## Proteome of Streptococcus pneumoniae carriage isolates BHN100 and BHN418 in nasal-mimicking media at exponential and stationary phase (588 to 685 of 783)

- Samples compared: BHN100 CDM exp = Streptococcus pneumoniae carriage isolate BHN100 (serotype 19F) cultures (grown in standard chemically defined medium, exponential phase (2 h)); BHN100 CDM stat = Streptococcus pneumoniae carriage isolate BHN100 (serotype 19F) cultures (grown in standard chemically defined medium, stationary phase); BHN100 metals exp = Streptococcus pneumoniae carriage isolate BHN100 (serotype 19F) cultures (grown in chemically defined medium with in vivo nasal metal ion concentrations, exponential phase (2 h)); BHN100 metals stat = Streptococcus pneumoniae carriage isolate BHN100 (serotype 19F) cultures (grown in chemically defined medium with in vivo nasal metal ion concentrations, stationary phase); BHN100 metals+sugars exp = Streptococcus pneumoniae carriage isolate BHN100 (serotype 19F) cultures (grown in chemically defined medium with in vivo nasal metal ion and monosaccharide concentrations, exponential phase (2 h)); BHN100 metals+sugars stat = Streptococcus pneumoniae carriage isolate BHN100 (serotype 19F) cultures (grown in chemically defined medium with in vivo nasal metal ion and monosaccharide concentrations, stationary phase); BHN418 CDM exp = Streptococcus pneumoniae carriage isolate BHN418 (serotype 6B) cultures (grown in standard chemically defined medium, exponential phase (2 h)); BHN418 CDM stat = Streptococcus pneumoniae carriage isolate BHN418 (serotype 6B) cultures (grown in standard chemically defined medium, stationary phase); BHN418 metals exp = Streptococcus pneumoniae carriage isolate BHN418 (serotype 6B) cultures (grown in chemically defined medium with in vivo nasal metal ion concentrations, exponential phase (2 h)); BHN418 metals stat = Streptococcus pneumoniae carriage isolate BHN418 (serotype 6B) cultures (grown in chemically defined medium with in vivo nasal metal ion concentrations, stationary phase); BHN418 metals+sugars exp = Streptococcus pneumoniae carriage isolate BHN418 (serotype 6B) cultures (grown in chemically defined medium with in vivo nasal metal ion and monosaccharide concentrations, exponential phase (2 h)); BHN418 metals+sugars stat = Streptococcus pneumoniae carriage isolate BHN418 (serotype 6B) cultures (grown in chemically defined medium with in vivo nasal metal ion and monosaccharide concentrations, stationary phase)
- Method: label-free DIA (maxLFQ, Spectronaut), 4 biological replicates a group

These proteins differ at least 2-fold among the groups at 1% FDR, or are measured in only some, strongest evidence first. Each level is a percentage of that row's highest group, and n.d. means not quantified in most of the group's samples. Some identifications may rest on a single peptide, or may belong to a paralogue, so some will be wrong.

| Id | Protein | BHN100 CDM exp | BHN100 CDM stat | BHN100 metals exp | BHN100 metals stat | BHN100 metals+sugars exp | BHN100 metals+sugars stat | BHN418 CDM exp | BHN418 CDM stat | BHN418 metals exp | BHN418 metals stat | BHN418 metals+sugars exp | BHN418 metals+sugars stat |
| --- | --- | --- | --- | --- | --- | --- | --- | --- | --- | --- | --- | --- | --- |
| BHN100_00939 | PTS system oligo-beta-mannoside-specific EIIA component | 18 | 79 | 23 | 58 | 49 | 37 | 40 | 100 | 66 | 74 | 37 | 59 |
| BHN100_01942 | Ktr system potassium uptake protein A | 71 | 61 | 91 | 75 | 46 | 51 | 80 | 80 | 77 | 100 | 50 | 56 |
| BHN100_01028 | Glutamate--tRNA ligase | 79 | 69 | 100 | 76 | 72 | 59 | 58 | 50 | 59 | 54 | 42 | 44 |
| BHN100_00987 | 5-methyltetrahydropteroyltriglutamate--homocysteine methyltransferase | 76 | 47 | 58 | 100 | 50 | 47 | 65 | 41 | 62 | 48 | 59 | 52 |
| BHN100_00175 | Chromate reductase | 34 | 41 | 64 | 84 | 42 | 75 | 40 | 44 | 50 | 54 | 44 | 100 |
| BHN100_00620 | Purine nucleoside phosphoramidase | 37 | 37 | 35 | 34 | 36 | 100 | 32 | 21 | 18 | 34 | 29 | 41 |
| BHN100_01448 | Methionine import ATP-binding protein MetN | 63 | 66 | 71 | 64 | 49 | 49 | 99 | 100 | 73 | 90 | 59 | 64 |
| BHN100_00595 | Ribosomal RNA small subunit methyltransferase C | 62 | 39 | 21 | 47 | 59 | 100 | 93 | 54 | 66 | 66 | 64 | 73 |
| BHN100_00306 | hypothetical protein | 77 | 100 | 32 | 72 | 44 | 54 | 98 | 79 | 50 | 60 | 54 | 63 |
| BHN100_00161 | CdaA regulatory protein CdaR | 89 | 100 | 95 | 84 | 70 | 83 | 96 | 77 | 53 | 62 | 48 | 57 |
| BHN100_01365 | Alanine racemase | 35 | 51 | 27 | 43 | 100 | 82 | 44 | 42 | 34 | 62 | 63 | 74 |
| BHN100_01503 | 50S ribosomal protein L18 | 100 | 34 | 62 | 38 | 39 | 29 | 71 | 42 | 63 | 32 | 48 | 34 |
| BHN100_00974 | hypothetical protein | 39 | 43 | 39 | 90 | 89 | 100 | 34 | 47 | 39 | 55 | 59 | 83 |
| BHN100_01406 | Ribonuclease Y | 63 | 50 | 100 | 53 | 55 | 41 | 80 | 51 | 80 | 50 | 52 | 57 |
| BHN100_01868 | 30S ribosomal protein S12 | 83 | 45 | 47 | 45 | 44 | 28 | 100 | 67 | 58 | 51 | 52 | 33 |
| BHN418_01783 | Primosomal protein DnaI | 27 | 65 | 59 | 52 | 53 | 52 | 51 | 100 | 60 | 59 | 71 | 79 |
| BHN100_00436 | Alanine--tRNA ligase | 78 | 49 | 100 | 63 | 75 | 61 | 96 | 60 | 86 | 70 | 80 | 70 |
| BHN100_02076 | putative manganese/zinc-exporting P-type ATPase | 95 | 68 | 100 | 90 | 74 | 96 | 72 | 39 | 98 | 72 | 68 | 81 |
| BHN100_01855 | Dihydrolipoyllysine-residue acetyltransferase component of pyruvate dehydrogenase complex | 74 | 59 | 54 | 48 | 70 | 100 | 57 | 65 | 53 | 33 | 74 | 100 |
| BHN100_00077 | Putative N-acetyl-LL-diaminopimelate aminotransferase | 82 | 86 | 74 | 93 | 49 | 71 | 78 | 100 | 54 | 75 | 40 | 57 |
| BHN100_01148 | Carboxynorspermidine/carboxyspermidine decarboxylase | 39 | 43 | 31 | 33 | 85 | 70 | 100 | 36 | 73 | 45 | 85 | 71 |
| BHN100_01170 | Uridylate kinase | 93 | 90 | 100 | 77 | 62 | 54 | 91 | 72 | 70 | 44 | 58 | 43 |
| BHN100_01805 | Phosphocarrier protein HPr | 100 | 60 | 55 | 51 | 35 | 70 | 80 | 45 | 59 | 44 | 48 | 82 |
| BHN100_00525 | hypothetical protein | 60 | 81 | 29 | 50 | 75 | 100 | 34 | 83 | 37 | 41 | 67 | 67 |
| BHN100_01056 | 50S ribosomal protein L32 | 62 | 41 | 100 | 40 | 62 | 41 | 97 | 61 | 85 | 42 | 56 | 47 |
| BHN100_01215 | hypothetical protein | 35 | 49 | 26 | 41 | 100 | 71 | 53 | 54 | 59 | 46 | 73 | 57 |
| BHN100_01266 | Putative bifunctional phosphatase/peptidyl-prolyl cis-trans isomerase | 60 | 64 | 33 | 64 | 40 | 53 | 49 | 100 | 41 | 63 | 53 | 58 |
| BHN100_00297 | putative response regulatory protein | 36 | 50 | 73 | 48 | 36 | 56 | 80 | 94 | 64 | 93 | 76 | 100 |
| BHN100_00147 | DNA replication protein DnaD | 40 | 52 | 25 | 58 | 100 | 57 | 67 | 67 | 63 | 47 | 73 | 59 |
| BHN100_01849 | Ribosome biogenesis GTPase A | 75 | 80 | 100 | 59 | 48 | 57 | 95 | 96 | 59 | 46 | 45 | 61 |
| BHN100_01192 | Thymidine kinase | 49 | 41 | 28 | 55 | 40 | 58 | 59 | 71 | 57 | 85 | 100 | 90 |
| BHN418_01214 | hypothetical protein | 70 | 75 | 100 | 55 | 44 | 47 | 88 | 91 | 65 | 52 | 52 | 64 |
| BHN100_01826 | Type-1 restriction enzyme EcoKI specificity protein | 36 | 52 | 57 | 58 | 67 | 44 | 62 | 100 | 97 | 99 | 76 | 78 |
| BHN100_01532 | Glycerol dehydrogenase | 35 | 67 | 37 | 51 | 50 | 83 | 40 | 70 | 43 | 65 | 44 | 100 |
| BHN100_00719 | putative amino-acid permease protein YxeN | 39 | 38 | 100 | 47 | 60 | 53 | 50 | 39 | 39 | 26 | 26 | 27 |
| BHN100_01679 | ATP-dependent Clp protease proteolytic subunit | 48 | 56 | 100 | 52 | 43 | 60 | 70 | 56 | 66 | 53 | 39 | 56 |
| BHN100_01369 | Protein translocase subunit SecA | 81 | 68 | 100 | 56 | 67 | 50 | 84 | 78 | 77 | 65 | 63 | 58 |
| BHN100_01879 | Thiosulfate sulfurtransferase GlpE | 54 | 74 | 100 | 72 | 61 | 53 | 32 | 86 | 68 | 51 | 57 | 60 |
| BHN100_01376 |  | 62 | 83 | 42 | 60 | 36 | 60 | 56 | 100 | 47 | 52 | 44 | 62 |
| BHN100_00554 | Oxidoreductase YdhF | 34 | 65 | 47 | 81 | 54 | 81 | 41 | 92 | 50 | 67 | 70 | 100 |
| BHN100_02087 | Cyclic-di-AMP phosphodiesterase GdpP | 70 | 46 | 100 | 73 | 70 | 72 | 79 | 43 | 80 | 77 | 74 | 63 |
| BHN100_01921 | Phosphoribosylamine--glycine ligase | 60 | 65 | 66 | 47 | 77 | 55 | 53 | 37 | 59 | 89 | 100 | 81 |
| BHN100_00317 | hypothetical protein | 48 | 93 | 21 | 66 | 50 | 64 | 72 | 100 | 85 | 75 | 52 | 56 |
| BHN100_00428 | Chorismate synthase | 78 | 100 | 72 | 80 | 47 | 55 | 67 | 90 | 65 | 56 | 46 | 51 |
| BHN100_01106 | Stage 0 sporulation protein J | 32 | 45 | 23 | 56 | 55 | 42 | 33 | 53 | 50 | 100 | 54 | 45 |
| BHN100_01190 | Release factor glutamine methyltransferase | 22 | 57 | 63 | 68 | 49 | 74 | 74 | 65 | 75 | 74 | 100 | 72 |
| BHN100_01403 | Primosomal protein N' | 41 | 100 | 30 | 69 | 54 | 63 | 33 | 88 | 43 | 54 | 37 | 45 |
| BHN100_01648 | Nucleoid-associated protein | 91 | 100 | 25 | 79 | 52 | 63 | 56 | 84 | 68 | 56 | 55 | 56 |
| BHN100_01488 | 50S ribosomal protein L4 | 77 | 51 | 98 | 42 | 47 | 47 | 100 | 61 | 76 | 50 | 64 | 53 |
| BHN100_00253 | Single-stranded-DNA-specific exonuclease RecJ | 71 | 60 | 46 | 50 | 100 | 43 | 76 | 75 | 72 | 57 | 92 | 64 |
| BHN100_01416 | RNA-binding protein YhbY | 55 | 31 | 100 | 27 | 28 | 32 | 74 | 44 | 48 | 30 | 29 | 24 |
| BHN100_00261 | L-cystine-binding protein TcyJ | 53 | 24 | 53 | 33 | 53 | 35 | 89 | 24 | 100 | 64 | 44 | 37 |
| BHN100_01487 | 50S ribosomal protein L3 | 91 | 48 | 86 | 39 | 55 | 39 | 100 | 54 | 76 | 49 | 54 | 45 |
| BHN100_02085 | Replicative DNA helicase | 82 | 85 | 75 | 70 | 46 | 68 | 75 | 100 | 58 | 88 | 58 | 73 |
| BHN100_01575 | hypothetical protein | 57 | 47 | 100 | 46 | 65 | 43 | 85 | 57 | 71 | 53 | 60 | 46 |
| BHN100_02004 | 3-oxoacyl-[acyl-carrier-protein] synthase 3 | 100 | 97 | 57 | 69 | 48 | 37 | 90 | 71 | 97 | 69 | 51 | 50 |
| BHN100_01508 | Adenylate kinase | 100 | 90 | 74 | 54 | 77 | 63 | 63 | 75 | 64 | 54 | 72 | 47 |
| BHN100_00599 | Membrane lipoprotein TmpC | 100 | 58 | 98 | 62 | 53 | 38 | 72 | 48 | 77 | 53 | 52 | 47 |
| BHN100_00460 | Oxygen-independent coproporphyrinogen-III oxidase-like protein | 77 | 36 | 89 | 61 | 98 | 35 | 45 | 34 | 100 | 60 | 81 | 27 |
| BHN100_00215 | Glycine betaine/proline betaine transport system ATP-binding protein ProV | 69 | 75 | 62 | 73 | 89 | 82 | 23 | 90 | 58 | 74 | 100 | 87 |
| BHN100_00763 | Dephospho-CoA kinase | 61 | 39 | 88 | 37 | 27 | 32 | 100 | 72 | 70 | 36 | 54 | 47 |
| BHN100_01459 | DNA mismatch repair protein MutL | 56 | 49 | 33 | 55 | 49 | 43 | 33 | 100 | 29 | 60 | 42 | 48 |
| BHN100_00338 | S-ribosylhomocysteine lyase | 92 | 60 | 100 | 69 | 68 | 43 | 77 | 48 | 58 | 55 | 45 | 37 |
| BHN100_01493 | 30S ribosomal protein S3 | 67 | 55 | 80 | 50 | 70 | 45 | 100 | 63 | 83 | 58 | 76 | 63 |
| BHN100_01695 | hypothetical protein | 63 | 65 | 24 | 62 | 100 | 52 | 47 | 70 | 87 | 54 | 80 | 82 |
| BHN100_01417 |  | 60 | 39 | 100 | 58 | 60 | 75 | 95 | 55 | 71 | 74 | 70 | 78 |
| BHN100_01696 | Superoxide dismutase | 62 | 63 | 46 | 48 | 36 | 79 | 59 | 71 | 35 | 33 | 54 | 100 |
| BHN100_02047 | 30S ribosomal protein S16 | 63 | 48 | 62 | 47 | 60 | 50 | 100 | 67 | 79 | 70 | 86 | 73 |
| BHN100_01772 | Signal recognition particle receptor FtsY | 83 | 98 | 100 | 64 | 49 | 70 | 85 | 84 | 61 | 57 | 53 | 65 |
| BHN100_01788 | Transcriptional regulatory protein WalR | 68 | 51 | 34 | 84 | 55 | 78 | 47 | 66 | 72 | 95 | 95 | 100 |
| BHN100_00065 | putative transcriptional regulatory protein YeeN | 88 | 100 | 75 | 87 | 51 | 39 | 71 | 73 | 65 | 59 | 43 | 43 |
| BHN100_01756 | CutC-like protein | 81 | 43 | 27 | 30 | 52 | 49 | 81 | 100 | 80 | 73 | 81 | 100 |
| BHN100_01853 | Lipoate-protein ligase LplJ | 69 | 52 | 51 | 52 | 74 | 75 | 47 | 69 | 74 | 34 | 100 | 75 |
| BHN100_01431 | Orotate phosphoribosyltransferase | 95 | 79 | 100 | 64 | 59 | 57 | 84 | 67 | 61 | 89 | 37 | 62 |
| BHN100_01926 | Beta-N-acetylhexosaminidase | 52 | 44 | 56 | 36 | 81 | 100 | 38 | 28 | 27 | 42 | 52 | 87 |
| BHN100_00345 | Cytidylate kinase | 71 | 53 | 82 | 50 | 51 | 48 | 100 | 79 | 80 | 67 | 58 | 64 |
| BHN100_00323 | hypothetical protein | 63 | 65 | 93 | 62 | 38 | 59 | 100 | 86 | 93 | 93 | 71 | 62 |
| BHN100_00592 | 30S ribosomal protein S20 | 64 | 35 | 100 | 35 | 62 | 37 | 98 | 53 | 77 | 33 | 73 | 41 |
| BHN100_00052 | 10 kDa chaperonin | 73 | 76 | 100 | 64 | 43 | 48 | 72 | 69 | 51 | 74 | 35 | 81 |
| BHN100_00956 | Ribosomal RNA small subunit methyltransferase H | 30 | 48 | 70 | 65 | 50 | 36 | 70 | 32 | 100 | 54 | 61 | 51 |
| BHN100_01665 | hypothetical protein | 44 | 60 | 74 | 47 | 75 | 93 | 72 | 73 | 61 | 40 | 56 | 100 |
| BHN100_00424 | Shikimate kinase | 100 | 53 | 81 | 78 | 66 | 49 | 55 | 62 | 54 | 38 | 57 | 27 |
| BHN100_02075 | Tyrosine--tRNA ligase | 67 | 91 | 66 | 67 | 43 | 71 | 88 | 100 | 69 | 77 | 62 | 77 |
| BHN100_00158 | putative cell division protein WhiA | 67 | 40 | 73 | 47 | 76 | 25 | 77 | 27 | 100 | 36 | 63 | 31 |
| BHN100_00607 | 30S ribosomal protein S9 | 28 | 27 | 100 | 42 | 69 | 29 | 93 | 68 | 96 | 54 | 61 | 43 |
| BHN100_00362 | hypothetical protein | 26 | 100 | 25 | 58 | 45 | 80 | 42 | 95 | 47 | 53 | 54 | 51 |
| BHN100_00775 | Translation initiation factor IF-3 | 89 | 43 | 100 | 38 | 63 | 46 | 82 | 41 | 67 | 53 | 83 | 55 |
| BHN100_01006 | hypothetical protein | 78 | 56 | 100 | 47 | 54 | 42 | 89 | 29 | 57 | 34 | 56 | 42 |
| BHN100_00497 | hypothetical protein | 78 | 92 | 61 | 94 | 60 | 54 | 50 | 50 | 48 | 100 | 49 | 47 |
| BHN100_00655 | Beta-N-acetylhexosaminidase | 65 | 52 | 65 | 55 | 75 | 100 | 51 | 31 | 50 | 43 | 41 | 47 |
| BHN100_00904 | Pyrrolidone-carboxylate peptidase | 52 | 31 | 41 | 34 | 41 | 30 | 100 | 86 | 53 | 57 | 99 | 39 |
| BHN100_00136 | hypothetical protein | 45 | 76 | 100 | 82 | 88 | 77 | 42 | 82 | 36 | 86 | 54 | 84 |
| BHN100_00528 | 50S ribosomal protein L31 type B | 72 | 60 | 74 | 49 | 69 | 31 | 74 | 53 | 100 | 45 | 68 | 43 |
| BHN100_00101 | NAD kinase | 39 | 50 | 49 | 46 | 50 | 100 | 45 | 42 | 46 | 44 | 61 | 77 |
| BHN100_01293 | Aspartate--ammonia ligase | 73 | 72 | 100 | 61 | 55 | 43 | 84 | 91 | 80 | 75 | 60 | 49 |
| BHN100_01273 | putative metal-dependent hydrolase YcfH | 71 | 61 | 99 | 59 | 49 | 49 | 100 | 83 | 83 | 72 | 63 | 74 |
| BHN100_01223 | Modulator of FtsH protease HflK | 77 | 100 | 61 | 77 | 45 | 87 | 69 | 83 | 48 | 78 | 47 | 71 |
| BHN100_00504 | Carbamoyl-phosphate synthase small chain | 31 | 31 | 36 | 35 | 38 | 66 | 47 | 45 | 49 | 100 | 40 | 49 |